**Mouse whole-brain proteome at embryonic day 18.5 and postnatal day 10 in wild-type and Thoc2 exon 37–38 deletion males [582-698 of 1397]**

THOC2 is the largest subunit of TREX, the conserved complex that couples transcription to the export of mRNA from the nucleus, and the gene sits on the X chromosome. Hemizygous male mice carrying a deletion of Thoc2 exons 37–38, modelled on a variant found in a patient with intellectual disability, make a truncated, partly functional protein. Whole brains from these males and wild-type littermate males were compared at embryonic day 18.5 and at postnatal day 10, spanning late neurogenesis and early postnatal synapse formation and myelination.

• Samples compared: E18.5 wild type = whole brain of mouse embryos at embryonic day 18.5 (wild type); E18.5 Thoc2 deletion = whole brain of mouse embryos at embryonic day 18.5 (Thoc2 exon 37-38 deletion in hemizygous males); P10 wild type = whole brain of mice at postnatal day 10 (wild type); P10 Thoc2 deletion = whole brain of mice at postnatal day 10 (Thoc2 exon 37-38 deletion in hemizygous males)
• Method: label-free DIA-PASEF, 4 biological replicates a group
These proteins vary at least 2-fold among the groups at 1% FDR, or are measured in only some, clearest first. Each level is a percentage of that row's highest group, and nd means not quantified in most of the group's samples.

| gene | E18.5 wild type | E18.5 Thoc2 deletion | P10 wild type | P10 Thoc2 deletion |
| --- | --- | --- | --- | --- |
| Kng1 | 55 | 100 | 14 | 18 |
| Clns1a | 66 | 100 | 17 | 17 |
| Capns1 | 58 | 24 | 100 | 93 |
| Fga | 70 | 100 | 24 | 31 |
| Rsl1d1 | 100 | 89 | 25 | 23 |
| Mapre1 | 100 | 76 | 41 | 29 |
| Ap2b1 | 34 | 30 | 94 | 100 |
| Slc8a2 | 12 | 10 | 100 | 98 |
| Fn3krp | 16 | 14 | 52 | 100 |
| Nenf | 86 | 100 | 26 | 26 |
| Rpl19 | 100 | 98 | 31 | 25 |
| Cltb | 24 | 25 | 100 | 73 |
| Znf326 | 100 | 83 | 29 | 22 |
| Ddx39b | 61 | 100 | 33 | 46 |
| Cacnb4 | 16 | 100 | 56 | 56 |
| Rida | 22 | 20 | 100 | 85 |
| Ptbp1 | 83 | 100 | 28 | 31 |
| Marcksl1 | 71 | 100 | 27 | 26 |
| Cntnap2 | 42 | 15 | 86 | 100 |
| Rpl7a | 100 | 79 | 40 | 33 |
| Acin1 | 42 | 100 | 27 | 45 |
| Snrpa1 | 92 | 100 | 33 | 36 |
| Slc25a42 | 46 | 13 | 84 | 100 |
| Pclo | 23 | 31 | 100 | 93 |
| Trpv2 | 69 | 17 | 100 | 90 |
| Slc1a6 | 20 | 15 | 82 | 100 |
| Sucla2 | 29 | 34 | 100 | 98 |
| Naca | 85 | 100 | 38 | 38 |
| Smarce1 | 96 | 100 | 32 | 27 |
| Ranbp1 | 87 | 100 | 34 | 30 |
| Slc6a11 | 21 | 35 | 100 | 83 |
| Abi1 | 34 | 41 | 97 | 100 |
| Polr2e | 100 | 80 | 22 | 26 |
| Atp2a2 | 45 | 39 | 98 | 100 |
| Psmb7 | 87 | 100 | 29 | 25 |
| Tom1l2 | 31 | 40 | 95 | 100 |
| Dcc | 100 | 86 | 25 | 23 |
| Fkbp4 | 81 | 100 | 35 | 40 |
| Mcu | 26 | 24 | 83 | 100 |
| Rpl7 | 100 | 97 | 42 | 31 |
| Panx1 | 100 | 66 | 26 | 15 |
| Cdk11b | 100 | 64 | 22 | 22 |
| RtcA | 77 | 100 | 32 | 33 |
| Snph | 19 | 59 | 100 | 100 |
| Snx30 | 100 | 10 | 64 | 69 |
| Bsn | 22 | 63 | 100 | 99 |
| Ncald | 35 | 29 | 96 | 100 |
| Ddx17 | 100 | 82 | 42 | 37 |
| Eif2s2 | 100 | 94 | 38 | 28 |
| Spcs2 | 100 | 67 | 24 | 20 |
| Hbs1l | 100 | 84 | 39 | 29 |
| Uqcrfs1 | 32 | 36 | 88 | 100 |
| Rmdn3 | 34 | 23 | 95 | 100 |
| Shank2 | 19 | 16 | 95 | 100 |
| Slc3a2 | 40 | 29 | 100 | 80 |
| Hmgn5 | 100 | 99 | 20 | 24 |
| Mvb12b | 100 | 36 | 28 | 25 |
| Nrxn3 | 23 | 29 | 72 | 100 |
| Dnm1l | 49 | 35 | 100 | 91 |
| Ergic1 | 91 | 100 | 28 | 25 |
| Eif4a1 | 85 | 100 | 36 | 38 |
| Pbdc1 | 96 | 100 | 32 | 34 |
| Ddx5 | 74 | 100 | 35 | 35 |
| Prdx2 | 83 | 100 | 40 | 32 |
| Cox4i1 | 36 | 41 | 90 | 100 |
| Ndufs2 | 31 | 41 | 86 | 100 |
| Cstf3 | 98 | 100 | 25 | 22 |
| Syncrip | 94 | 100 | 40 | 36 |
| Eftud2 | 90 | 100 | 37 | 38 |
| Cpsf1 | 100 | 62 | 20 | 25 |
| Gapdh | 30 | 38 | 91 | 100 |
| Ctps2 | 100 | 66 | 20 | 27 |
| Igsf21 | 34 | 25 | 80 | 100 |
| Micu3 | 32 | 24 | 74 | 100 |
| Ahi1 | 97 | 100 | 37 | 31 |
| Psme3 | 100 | 91 | 29 | 30 |
| Pip5k1c | 30 | 41 | 98 | 100 |
| Luc7l2 | 100 | 83 | 30 | 23 |
| Wbp11 | 100 | 35 | 15 | 18 |
| Apex1 | 100 | 86 | 32 | 35 |
| Gstm5 | 33 | 38 | 79 | 100 |
| Rpl23a | 85 | 100 | 30 | 28 |
| Napa | 31 | 30 | 85 | 100 |
| Snrpd2 | 97 | 100 | 33 | 39 |
| Snu13 | 61 | 100 | 24 | 22 |
| Hdhd2 | 27 | 23 | 100 | 87 |
| Chtop | 61 | 100 | 24 | 28 |
| Elp4 | 100 | 36 | 23 | 29 |
| Timm10 | 36 | 25 | 100 | 93 |
| Usp39 | 100 | 67 | 19 | 19 |
| Tbcb | 94 | 100 | 29 | 24 |
| Prkcd | 17 | 41 | 96 | 100 |
| Wdr82 | 62 | 100 | 23 | 23 |
| Drg1 | 100 | 94 | 35 | 30 |
| Mta1 | 65 | 100 | 24 | 27 |
| Nptxr | 30 | 17 | 100 | 93 |
| Ndufs1 | 39 | 34 | 100 | 93 |
| Nfib | 100 | 82 | 24 | 25 |
| Scamp3 | 67 | 28 | 100 | 99 |
| Magoh/Magohb | 62 | 100 | 21 | 34 |
| Nadk2 | 20 | 100 | 81 | 82 |
| Raly | 66 | 100 | 31 | 34 |
| Tmem132a | 100 | 55 | 36 | 28 |
| Camk2d | 34 | 36 | 99 | 100 |
| Drap1 | 100 | 28 | 19 | 17 |
| Fkbp1a | 41 | 39 | 100 | 92 |
| Tagln | 22 | nd | 52 | 100 |
| Nckap1 | 38 | 38 | 97 | 100 |
| Atp2a3 | 33 | 45 | 100 | 97 |
| Anxa7 | 26 | 28 | 100 | 98 |
| Akap5 | 29 | 26 | 92 | 100 |
| Atp6v1f | 30 | 46 | 100 | 91 |
| Rnps1 | 48 | 100 | 21 | 40 |
| Srprb | 100 | 75 | 25 | 20 |
| Macroh2a1 | 100 | 84 | 31 | 35 |
| Camk1d | 30 | 23 | 85 | 100 |
| Nudt21 | 100 | 92 | 41 | 39 |